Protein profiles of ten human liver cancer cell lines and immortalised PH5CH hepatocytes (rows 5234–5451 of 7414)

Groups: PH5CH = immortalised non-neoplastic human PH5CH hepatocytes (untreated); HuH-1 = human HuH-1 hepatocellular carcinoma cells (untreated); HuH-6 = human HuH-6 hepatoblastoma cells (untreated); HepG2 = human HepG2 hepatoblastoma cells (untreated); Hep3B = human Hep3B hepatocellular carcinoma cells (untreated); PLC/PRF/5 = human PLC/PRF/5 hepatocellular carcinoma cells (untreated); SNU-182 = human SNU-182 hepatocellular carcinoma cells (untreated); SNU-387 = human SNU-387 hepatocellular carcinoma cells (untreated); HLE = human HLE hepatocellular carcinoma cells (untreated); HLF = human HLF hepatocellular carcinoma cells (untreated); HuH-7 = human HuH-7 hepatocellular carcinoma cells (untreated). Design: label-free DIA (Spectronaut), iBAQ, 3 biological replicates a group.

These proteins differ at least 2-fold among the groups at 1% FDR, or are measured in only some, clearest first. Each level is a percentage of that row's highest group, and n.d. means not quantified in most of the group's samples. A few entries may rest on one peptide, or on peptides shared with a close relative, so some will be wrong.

gene	accession	name	PH5CH	HuH-1	HuH-6	HepG2	Hep3B	PLC/PRF/5	SNU-182	SNU-387	HLE	HLF	HuH-7
ITGA9	Q13797	Integrin alpha-9	9	10	100	6	8	16	n.d.	10	11	12	9
CARS1	P49589	Cysteine--tRNA ligase, cytoplasmic	52	47	90	65	100	74	52	77	80	94	45
AMBRA1	Q9C0C7	Activating molecule in BECN1-regulated autophagy protein 1	26	100	94	85	20	65	52	n.d.	36	34	42
SKP1	P63208	S-phase kinase-associated protein 1	83	42	35	47	70	22	100	97	100	36	85
GALE	Q14376	UDP-glucose 4-epimerase	11	35	87	100	32	48	36	43	15	65	35
ZFYVE1	Q9HBF4	Zinc finger FYVE domain-containing protein 1	100	29	14	34	38	63	81	94	60	65	31
RBBP9	O75884	Serine hydrolase RBBP9	21	31	28	100	25	31	32	20	31	73	39
ERAL1	O75616	GTPase Era, mitochondrial	82	95	91	100	76	62	35	42	71	72	79
TSG101	Q99816	Tumor susceptibility gene 101 protein	55	32	41	35	68	39	84	100	69	58	62
ACTR1B	P42025	Beta-centractin	67	44	37	40	51	59	61	100	83	70	64
KRIT1	O00522	Krev interaction trapped protein 1	54	34	26	32	38	41	53	100	43	48	44
TEAD1	P28347	Transcriptional enhancer factor TEF-1	89	37	81	48	62	30	87	58	63	100	54
MRPL45	Q9BRJ2	Large ribosomal subunit protein mL45	42	78	62	100	53	56	48	48	45	43	43
RGL1	Q9NZL6	Ral guanine nucleotide dissociation stimulator-like 1	n.d.	n.d.	100	10	n.d.	n.d.	44	n.d.	n.d.	n.d.	27
IKBKG	Q9Y6K9	NF-kappa-B essential modulator	75	68	44	31	61	54	42	100	64	48	35
PRPSAP1	Q14558	Phosphoribosyl pyrophosphate synthase-associated protein 1	34	47	28	65	46	48	85	66	100	56	38
FAM50B	Q9Y247	Protein FAM50B	26	43	100	29	18	73	17	40	29	84	17
ARCN1	P48444	Coatomer subunit delta	43	63	72	65	67	100	63	79	64	64	71
STING1	Q86WV6	Stimulator of interferon genes protein	19	5	n.d.	n.d.	n.d.	n.d.	100	28	n.d.	12	n.d.
MAST2	Q6P0Q8	Microtubule-associated serine/threonine-protein kinase 2	n.d.	n.d.	65	16	n.d.	100	43	n.d.	35	64	58
RAB33B	Q9H082	Ras-related protein Rab-33B	30	14	26	28	27	60	25	61	55	85	100
ZDHHC20	Q5W0Z9	Palmitoyltransferase ZDHHC20	48	30	51	41	50	31	32	100	44	44	92
DYNLRB2	Q8TF09	Dynein light chain roadblock-type 2	50	23	22	20	37	23	36	100	70	30	42
TMBIM6	P55061	Bax inhibitor 1	73	67	40	27	100	78	74	62	92	54	70
OSGEP	Q9NPF4	tRNA N6-adenosine threonylcarbamoyltransferase	60	100	61	67	40	51	53	53	82	87	42
EXOSC5	Q9NQT4	Exosome complex component RRP46	70	100	58	93	86	49	71	35	92	63	74
FUBP3	Q96I24	Far upstream element-binding protein 3	76	80	77	59	87	48	100	72	50	41	95
TMEM167A	Q8TBQ9	Protein kish-A	24	51	42	64	27	87	62	100	36	44	30
SFXN2	Q96NB2	Sideroflexin-2	12	52	90	100	24	84	72	12	9	9	43
TAF10	Q12962	Transcription initiation factor TFIID subunit 10	64	100	83	54	74	77	38	26	49	84	63
TJAP1	Q5JTD0	Tight junction-associated protein 1	54	27	43	43	43	27	33	100	73	65	41
MTMR14	Q8NCE2	Phosphatidylinositol-3,5-bisphosphate 3-phosphatase MTMR14	25	62	38	26	67	36	60	100	45	31	40
POLR3G	O15318	DNA-directed RNA polymerase III subunit RPC7	54	43	32	27	n.d.	34	n.d.	n.d.	100	77	42
ANKRD46	Q86W74	Ankyrin repeat domain-containing protein 46	40	40	60	60	56	n.d.	67	n.d.	13	21	100
ZFTRAF1	P0DTL6	Zinc finger TRAF-type-containing protein 1	100	92	60	59	71	17	98	37	28	32	51
CTHRC1	Q96CG8	Collagen triple helix repeat-containing protein 1	n.d.	n.d.	100	50	86	n.d.	63	n.d.	n.d.	n.d.	22
UQCRH	P07919	Cytochrome b-c1 complex subunit 6, mitochondrial	74	100	30	38	52	12	89	36	96	36	57
NUDT2	P50583	Bis(5'-nucleosyl)-tetraphosphatase [asymmetrical]	36	64	66	53	29	69	65	68	70	100	37
CCDC6	Q16204	Coiled-coil domain-containing protein 6	60	100	85	62	42	58	55	73	78	69	58
DDHD1	Q8NEL9	Phospholipase DDHD1	46	89	24	90	47	52	100	24	49	59	65
RAVER1	Q8IY67	Ribonucleoprotein PTB-binding 1	100	46	39	96	94	63	53	51	51	68	79
PPM1G	O15355	Protein phosphatase 1G	69	55	100	79	50	64	57	46	92	96	50
PPWD1	Q96BP3	Peptidylprolyl isomerase domain and WD repeat-containing protein 1	44	86	59	77	68	52	50	59	100	85	58
MLX	Q9UH92	Max-like protein X	51	26	45	100	15	22	10	76	12	36	19
SBDS	Q9Y3A5	Ribosome maturation protein SBDS	70	79	58	62	82	94	93	100	49	50	51
CRBN	Q96SW2	Protein cereblon	16	21	11	21	21	n.d.	100	n.d.	18	7	17
UBXN1	Q04323	UBX domain-containing protein 1	83	73	37	46	88	92	87	67	100	91	82
ADNP	Q9H2P0	Activity-dependent neuroprotector homeobox protein	100	77	48	57	69	38	89	45	57	67	49
DDX56	Q9NY93	Probable ATP-dependent RNA helicase DDX56	78	76	100	84	66	72	62	44	75	85	42
MTMR6	Q9Y217	Phosphatidylinositol-3,5-bisphosphate 3-phosphatase MTMR6	46	33	38	27	44	51	55	100	50	44	40
ARFIP2	P53365	Arfaptin-2	49	50	100	44	85	37	63	55	75	88	62
ZFAND5	O76080	AN1-type zinc finger protein 5	69	100	80	24	48	73	41	28	23	35	93
HRAS	P01112	GTPase HRas	56	32	45	19	27	27	40	100	65	83	21
FERMT2	Q96AC1	Fermitin family homolog 2	64	45	42	34	46	39	100	80	52	85	66
LETM1	O95202	Mitochondrial proton/calcium exchanger protein	71	74	47	73	92	99	67	44	100	82	87
PASD1	Q8IV76	Circadian clock protein PASD1	n.d.	84	97	76	n.d.	90	100	n.d.	46	14	86
PABPC4	Q13310	Polyadenylate-binding protein 4	41	81	100	46	54	32	62	63	45	48	60
KLHDC2	Q9Y2U9	Kelch domain-containing protein 2	18	99	72	100	22	63	34	6	28	55	67
HS6ST2	Q96MM7	Heparan-sulfate 6-O-sulfotransferase 2	28	100	78	44	46	69	39	15	76	83	58
DOCK9	Q9BZ29	Dedicator of cytokinesis protein 9	36	100	50	54	87	53	32	20	15	32	50
EPM2A	B3EWF7	Laforin, isoform 9	64	47	76	39	39	44	100	31	29	22	26
TOMM40	O96008	Mitochondrial import receptor subunit TOM40 homolog	47	100	58	86	83	94	67	44	69	70	68
CTBP1	Q13363	C-terminal-binding protein 1	49	45	47	69	100	42	46	40	53	67	73
PCIF1	Q9H4Z3	mRNA (2'-O-methyladenosine-N(6)-)-methyltransferase	49	41	38	100	51	37	49	50	65	82	67
HEXIM1	O94992	Protein HEXIM1	74	83	55	90	100	69	45	41	46	46	81
ENPP4	Q9Y6X5	Bis(5'-adenosyl)-triphosphatase ENPP4	47	41	n.d.	n.d.	52	76	100	n.d.	35	10	33
S100A2	P29034	Protein S100-A2	10	n.d.	n.d.	n.d.	n.d.	n.d.	n.d.	100	20	n.d.	n.d.
NDUFV2	P19404	NADH dehydrogenase [ubiquinone] flavoprotein 2, mitochondrial	46	42	32	81	31	43	46	100	51	35	77
NDRG1	Q92597	Protein NDRG1	5	100	61	45	14	32	100	89	43	48	99
MON2	Q7Z3U7	Protein MON2 homolog	45	86	47	57	52	81	65	100	66	61	79
VEZT	Q9HBM0	Vezatin	44	43	69	37	62	40	23	19	100	95	26
ATXN1L	P0C7T5	Ataxin-1-like	63	38	9	57	21	25	60	47	34	52	100
EDC4	Q6P2E9	Enhancer of mRNA-decapping protein 4	64	100	51	70	56	40	65	53	39	54	94
MAP2K1	Q02750	Dual specificity mitogen-activated protein kinase kinase 1	73	90	70	53	78	92	96	81	38	47	100
BIRC5	O15392	Baculoviral IAP repeat-containing protein 5	100	38	57	14	79	19	22	25	86	48	76
TMED5	Q9Y3A6	Transmembrane emp24 domain-containing protein 5	30	40	48	100	78	94	32	63	27	34	71
KLHL11	Q9NVR0	Kelch-like protein 11	48	29	32	24	17	27	54	41	91	100	25
CNBP	P62633	CCHC-type zinc finger nucleic acid binding protein	17	57	100	57	41	40	37	16	26	38	43
UQCRB	P14927	Cytochrome b-c1 complex subunit 7	92	100	58	100	24	53	90	54	98	52	58
LAS1L	Q9Y4W2	Ribosomal biogenesis protein LAS1L	84	100	81	84	57	75	82	67	92	91	48
F2RL1	P55085	Proteinase-activated receptor 2	54	n.d.	100	n.d.	n.d.	n.d.	90	n.d.	n.d.	8	n.d.
XYLT2	Q9H1B5	Xylosyltransferase 2	35	26	100	78	19	25	74	50	36	33	42
MRPS22	P82650	Small ribosomal subunit protein mS22	72	78	69	100	48	58	64	48	55	53	48
DDX24	Q9GZR7	ATP-dependent RNA helicase DDX24	68	43	72	63	47	63	100	36	76	48	49
XPC	Q01831	DNA repair protein complementing XP-C cells	33	53	100	79	65	35	59	65	51	46	53
WDSUB1	Q8N9V3	WD repeat, SAM and U-box domain-containing protein 1	13	41	35	49	61	98	100	38	59	31	n.d.
HAPLN1	P10915	Hyaluronan and proteoglycan link protein 1	26	100	25	50	58	46	26	94	13	25	32
DYNLT1	P63172	Dynein light chain Tctex-type 1	63	45	48	55	53	61	32	34	49	48	100
PVR	P15151	Poliovirus receptor	77	39	28	28	61	29	53	83	75	40	100
FOXRED2	Q8IWF2	FAD-dependent oxidoreductase domain-containing protein 2	39	32	100	43	26	23	16	15	n.d.	n.d.	26
TRIM58	Q8NG06	E3 ubiquitin-protein ligase TRIM58	n.d.	8	n.d.	n.d.	n.d.	n.d.	n.d.	n.d.	n.d.	100	n.d.
DENND10	Q8TCE6	DENN domain-containing protein 10	60	100	98	61	39	91	64	80	49	56	44
CSNK1A1	P48729	Casein kinase I isoform alpha	80	69	75	54	59	47	100	41	43	48	53
NFYA	P23511	Nuclear transcription factor Y subunit alpha	78	44	38	49	100	27	44	38	46	46	50
RPRD1B	Q9NQG5	Regulation of nuclear pre-mRNA domain-containing protein 1B	46	77	72	100	70	46	74	60	50	52	64
RNF126	Q9BV68	E3 ubiquitin-protein ligase RNF126	27	51	40	53	100	52	34	14	52	42	88
TAX1BP1	Q86VP1	Tax1-binding protein 1	47	80	100	39	53	45	76	35	30	44	55
CDC73	Q6P1J9	Parafibromin	100	56	66	52	90	62	70	49	75	77	52
CNNM4	Q6P4Q7	Metal transporter CNNM4	71	49	51	100	32	77	44	75	21	28	76
MACIR	Q96GV9	Macrophage immunometabolism regulator	n.d.	100	n.d.	13	n.d.	n.d.	69	52	57	53	n.d.
SLC9A1	P19634	Sodium/hydrogen exchanger 1	12	32	100	46	n.d.	50	65	35	16	22	25
RAB8A	P61006	Ras-related protein Rab-8A	91	48	71	70	69	91	48	94	53	65	100
CCDC174	Q6PII3	Coiled-coil domain-containing protein 174	54	65	80	64	100	25	74	53	49	43	74
PRDM10	Q9NQV6	PR domain zinc finger protein 10	37	100	32	43	57	36	20	17	65	76	60
NAA30	Q147X3	N-alpha-acetyltransferase 30	48	100	71	57	38	72	76	48	60	63	47
ZMPSTE24	O75844	CAAX prenyl protease 1 homolog	40	100	61	64	42	85	59	55	30	51	64
UBE2V2	Q15819	Ubiquitin-conjugating enzyme E2 variant 2	89	48	24	19	64	53	56	57	46	23	100
ATP6V0D1	P61421	V-type proton ATPase subunit d 1	77	76	43	59	55	83	76	95	100	80	57
NEK1	Q96PY6	Serine/threonine-protein kinase Nek1	54	47	22	29	28	31	16	100	72	88	42
RFX1	P22670	MHC class II regulatory factor RFX1	100	66	69	48	85	31	56	55	59	60	81
DNAJC17	Q9NVM6	DnaJ homolog subfamily C member 17	59	100	31	49	63	56	40	52	34	54	44
MGRN1	O60291	E3 ubiquitin-protein ligase MGRN1	19	16	59	100	40	16	38	28	23	43	60
CYB561D2	O14569	Transmembrane reductase CYB561D2	45	54	33	32	41	100	49	81	40	42	30
SLC22A3	O75751	Solute carrier family 22 member 3	n.d.	18	n.d.	100	n.d.	n.d.	n.d.	61	n.d.	n.d.	n.d.
MSRA	Q9UJ68	Mitochondrial peptide methionine sulfoxide reductase	76	100	52	42	66	n.d.	25	74	24	23	60
NISCH	Q9Y2I1	Nischarin	72	53	99	82	47	22	100	49	82	49	59
MT-ND1	P03886	NADH-ubiquinone oxidoreductase chain 1	28	50	26	100	41	63	40	12	34	41	42
BOLA3	Q53S33	BolA-like protein 3	31	71	60	100	58	90	66	46	98	90	68
UBR2	Q8IWV8	E3 ubiquitin-protein ligase UBR2	61	87	67	89	56	100	35	61	56	65	57
TSPAN6	O43657	Tetraspanin-6	53	49	96	95	65	43	83	23	47	28	100
PHF1	O43189	PHD finger protein 1	74	41	26	27	53	38	34	80	89	100	80
CCT2	P78371	T-complex protein 1 subunit beta	73	96	86	68	80	76	74	45	100	91	100
RAB7A	P51149	Ras-related protein Rab-7a	59	55	91	55	60	73	60	84	48	51	100
PIH1D1	Q9NWS0	PIH1 domain-containing protein 1	82	67	68	42	64	54	86	32	93	84	100
ZNF451	Q9Y4E5	E3 SUMO-protein ligase ZNF451	27	48	79	36	71	33	100	62	39	38	23
BLTP3A	Q6BDS2	Bridge-like lipid transfer protein family member 3A	89	33	47	64	100	32	39	8	71	28	57
EXD2	Q9NVH0	Exonuclease 3'-5' domain-containing protein 2	27	26	33	42	42	98	69	100	59	30	34
NMNAT1	Q9HAN9	Nicotinamide/nicotinic acid mononucleotide adenylyltransferase 1	40	72	100	88	41	87	78	67	49	46	93
N4BP1	O75113	NEDD4-binding protein 1	35	41	58	54	44	11	49	86	100	50	21
FBP1	P09467	Fructose-1,6-bisphosphatase 1	n.d.	100	n.d.	n.d.	72	n.d.	n.d.	39	n.d.	n.d.	16
MANEA	Q5SRI9	Glycoprotein endo-alpha-1,2-mannosidase	17	74	22	53	16	100	n.d.	52	31	48	48
TBCC	Q15814	Tubulin-specific chaperone C	70	90	45	92	82	69	75	98	100	96	64
POP4	O95707	Ribonuclease P protein subunit p29	48	100	62	66	60	57	67	35	48	50	40
RFTN2	Q52LD8	Raftlin-2	n.d.	n.d.	42	48	n.d.	n.d.	n.d.	n.d.	6	38	100
MRPS7	Q9Y2R9	Small ribosomal subunit protein uS7m	64	78	66	100	52	59	58	46	63	59	58
GOLPH3	Q9H4A6	Golgi phosphoprotein 3	78	54	70	81	100	82	81	99	54	45	62
MTX3	Q5HYI7	Metaxin-3	39	33	65	87	69	41	100	76	25	37	65
USF2	Q15853	Upstream stimulatory factor 2	79	20	13	66	28	13	18	100	18	18	21
CPB2	Q96IY4	Carboxypeptidase B2	26	n.d.	n.d.	48	20	n.d.	17	100	n.d.	n.d.	43
SELENOS	Q9BQE4	Selenoprotein S	60	41	51	70	24	96	27	100	60	34	57
CLTB	P09497	Clathrin light chain B	75	26	51	16	66	20	66	100	91	36	65
RBM25	P49756	RNA-binding protein 25	62	56	59	63	64	47	100	52	48	50	53
RAP1GAP2	Q684P5	Rap1 GTPase-activating protein 2	100	n.d.	97	8	20	8	44	93	n.d.	n.d.	n.d.
PARL	Q9H300	Presenilin-associated rhomboid-like protein, mitochondrial	62	91	96	63	93	100	45	40	30	39	89
CARM1	Q86X55	Histone-arginine methyltransferase CARM1	89	96	71	100	63	58	84	87	48	46	51
MFSD3	Q96ES6	Major facilitator superfamily domain-containing protein 3	21	60	31	n.d.	100	36	79	n.d.	n.d.	n.d.	n.d.
RAC3	P60763	Ras-related C3 botulinum toxin substrate 3	56	83	75	31	95	39	70	77	67	61	100
HNRNPA3	P51991	Heterogeneous nuclear ribonucleoprotein A3	41	49	88	100	73	48	68	65	33	46	78
DNA2	P51530	DNA replication ATP-dependent helicase/nuclease DNA2	30	65	75	n.d.	17	35	5	n.d.	100	57	39
SLFN13	Q68D06	Schlafen family member 13	n.d.	100	n.d.	n.d.	n.d.	n.d.	n.d.	n.d.	6	n.d.	n.d.
WDR55	Q9H6Y2	WD repeat-containing protein 55	71	65	70	70	60	63	67	38	100	73	49
USP25	Q9UHP3	Ubiquitin carboxyl-terminal hydrolase 25	49	44	67	33	82	100	85	23	72	75	46
MRPL58	Q14197	Large ribosomal subunit protein mL62	47	84	65	100	49	51	51	50	54	55	49
DUSP1	P28562	Dual specificity protein phosphatase 1	n.d.	n.d.	n.d.	n.d.	n.d.	n.d.	100	n.d.	25	10	n.d.
GOLT1A	Q6ZVE7	Vesicle transport protein GOT1A	n.d.	n.d.	39	19	100	27	n.d.	n.d.	n.d.	n.d.	n.d.
STYX	Q8WUJ0	Serine/threonine/tyrosine-interacting protein	44	100	43	61	44	16	36	28	31	64	90
WDR3	Q9UNX4	WD repeat-containing protein 3	51	58	46	96	34	82	62	32	75	100	43
NGDN	Q8NEJ9	Neuroguidin	55	100	52	98	46	72	91	34	85	77	55
RTF1	Q92541	RNA polymerase-associated protein RTF1 homolog	100	71	38	52	69	58	52	48	47	46	51
SLC25A33	Q9BSK2	Solute carrier family 25 member 33	69	40	72	78	100	77	73	31	52	51	24
EXOSC9	Q06265	Exosome complex component RRP45	100	85	60	84	79	49	72	37	89	69	70
ARHGAP31	Q2M1Z3	Rho GTPase-activating protein 31	54	n.d.	n.d.	n.d.	n.d.	n.d.	64	100	17	16	n.d.
PMVK	Q15126	Phosphomevalonate kinase	52	62	49	34	34	64	37	41	100	87	48
SCML2	Q9UQR0	Sex comb on midleg-like protein 2	44	42	98	44	43	100	74	n.d.	70	73	94
MRPS25	P82663	Small ribosomal subunit protein mS25	81	90	76	100	52	60	52	39	61	55	49
PSMD6	Q15008	26S proteasome non-ATPase regulatory subunit 6	49	71	100	71	74	84	88	58	83	73	73
IPO8	O15397	Importin-8	75	35	47	31	73	60	38	43	100	69	32
TRIM38	O00635	E3 ubiquitin-protein ligase TRIM38	26	16	n.d.	30	7	n.d.	43	100	25	31	28
OTUD3	Q5T2D3	OTU domain-containing protein 3	n.d.	n.d.	100	n.d.	n.d.	n.d.	36	n.d.	22	20	n.d.
GOLT1B	Q9Y3E0	Vesicle transport protein GOT1B	32	60	52	53	47	100	46	62	37	35	60
LRBA	P50851	Lipopolysaccharide-responsive and beige-like anchor protein	48	63	80	100	74	59	66	33	73	73	75
SMC2	O95347	Structural maintenance of chromosomes protein 2	100	71	67	37	75	49	55	70	76	55	62
SLX9	Q9NSI2	Ribosome biogenesis protein SLX9 homolog	96	78	87	100	61	55	63	32	68	82	51
FRA10AC1	Q70Z53	Protein FRA10AC1	76	73	83	70	62	55	100	49	82	86	21
CDC42SE2	Q9NRR3	CDC42 small effector protein 2	33	55	44	55	60	82	43	22	100	77	61
TMEM102	Q8N9M5	Transmembrane protein 102	47	39	47	24	100	57	26	n.d.	33	56	25
PARG	Q86W56	Poly(ADP-ribose) glycohydrolase	100	54	63	49	44	29	48	29	47	46	32
NDUFC2	O95298	NADH dehydrogenase [ubiquinone] 1 subunit C2	29	60	41	100	40	45	51	61	38	31	49
FAM234B	A2RU67	Protein FAM234B	100	16	84	49	76	32	78	95	74	43	70
TSPAN3	O60637	Tetraspanin-3	71	28	30	13	39	20	31	39	47	21	100
LRSAM1	Q6UWE0	E3 ubiquitin-protein ligase LRSAM1	45	78	100	40	76	62	41	28	80	83	41
KRTCAP2	Q8N6L1	Dolichyl-diphosphooligosaccharide--protein glycosyltransferase subunit KCP2	29	47	56	65	71	100	32	52	20	34	56
DOCK11	Q5JSL3	Dedicator of cytokinesis protein 11	78	n.d.	74	18	25	40	100	57	40	44	44
RPS6KB1	P23443	Ribosomal protein S6 kinase beta-1	49	44	33	84	100	50	84	53	54	40	39
VPS26B	Q4G0F5	Vacuolar protein sorting-associated protein 26B	42	81	52	56	39	65	100	58	77	81	64
ALG5	Q9Y673	Dolichyl-phosphate beta-glucosyltransferase	56	67	43	63	50	100	61	44	48	47	62
TNFRSF12A	Q9NP84	Tumor necrosis factor receptor superfamily member 12A	86	n.d.	20	n.d.	n.d.	n.d.	86	100	85	65	17
C11orf52	Q96A22	Uncharacterized protein C11orf52	n.d.	100	32	24	16	77	n.d.	n.d.	n.d.	n.d.	18
YTHDF1	Q9BYJ9	YTH domain-containing family protein 1	51	55	100	50	45	48	79	39	37	34	44
GXYLT1	Q4G148	Glucoside xylosyltransferase 1	36	31	87	51	58	75	88	14	44	50	100
SLC16A2	P36021	Monocarboxylate transporter 8	n.d.	n.d.	10	n.d.	n.d.	100	n.d.	n.d.	n.d.	n.d.	n.d.
FANCD2	Q9BXW9	Fanconi anemia group D2 protein	61	82	97	21	90	52	40	45	50	61	100
SYBU	Q9NX95	Syntabulin	17	54	50	28	36	100	n.d.	n.d.	n.d.	28	68
NFU1	Q9UMS0	NFU1 iron-sulfur cluster scaffold homolog, mitochondrial	53	18	23	30	60	32	71	72	100	41	78
CCDC9	Q9Y3X0	Coiled-coil domain-containing protein 9	40	61	44	43	58	73	48	100	68	64	61
FSAF1	Q8NDD1	40S small subunit processome assembly factor 1	54	28	64	100	62	39	57	15	32	42	44
CD2AP	Q9Y5K6	CD2-associated protein	71	68	46	54	64	83	62	83	93	100	48
SEC61A1	P61619	Protein transport protein Sec61 subunit alpha isoform 1	45	53	100	77	48	87	65	67	30	36	74
NDUFB3	O43676	NADH dehydrogenase [ubiquinone] 1 beta subcomplex subunit 3	49	47	49	100	48	41	34	75	40	32	39
PLXDC2	Q6UX71	Plexin domain-containing protein 2	n.d.	n.d.	n.d.	n.d.	58	n.d.	100	25	n.d.	n.d.	n.d.
PYGO2	Q9BRQ0	Pygopus homolog 2	69	65	47	42	100	55	29	39	88	90	70
TOR2A	Q5JU69	Torsin-2A	87	37	100	94	80	46	47	27	19	53	60
NAPA	P54920	Alpha-soluble NSF attachment protein	51	60	68	46	82	80	72	100	62	61	66
XRN2	Q9H0D6	5'-3' exoribonuclease 2	61	54	100	74	50	44	62	56	84	75	72
AIFM1	O95831	Apoptosis-inducing factor 1, mitochondrial	49	92	49	80	100	83	63	61	57	43	77
CYTH2	Q99418	Cytohesin-2	23	47	95	18	42	54	80	47	94	100	80
ARHGEF28	Q8N1W1	Rho guanine nucleotide exchange factor 28	95	27	12	37	28	18	13	22	89	100	80
HARS1	P12081	Histidine--tRNA ligase, cytoplasmic	91	77	39	58	51	60	96	77	100	68	39
EIF4H	Q15056	Eukaryotic translation initiation factor 4H	82	53	63	35	65	50	100	99	67	51	54
RAB39B	Q96DA2	Ras-related protein Rab-39B	6	n.d.	11	n.d.	n.d.	n.d.	n.d.	n.d.	100	90	11
GID8	Q9NWU2	Glucose-induced degradation protein 8 homolog	100	34	31	36	71	25	73	83	65	41	75
URB1	O60287	Nucleolar pre-ribosomal-associated protein 1	74	82	100	88	67	59	62	31	58	64	62
UBL4A	P11441	Ubiquitin-like protein 4A	100	57	70	40	71	62	62	87	48	57	37
HTATSF1	O43719	17S U2 SnRNP complex component HTATSF1	63	54	52	55	42	42	58	100	55	49	56
NRDE2	Q9H7Z3	Nuclear exosome regulator NRDE2	52	69	55	83	54	64	100	12	21	44	48
EIF2S3	P41091	Eukaryotic translation initiation factor 2 subunit 3	69	63	66	49	50	100	83	51	72	70	49
PES1	O00541	Pescadillo homolog	57	84	84	100	61	63	43	45	85	86	58
TTI1	O43156	TELO2-interacting protein 1 homolog	74	47	52	61	77	50	64	33	86	100	51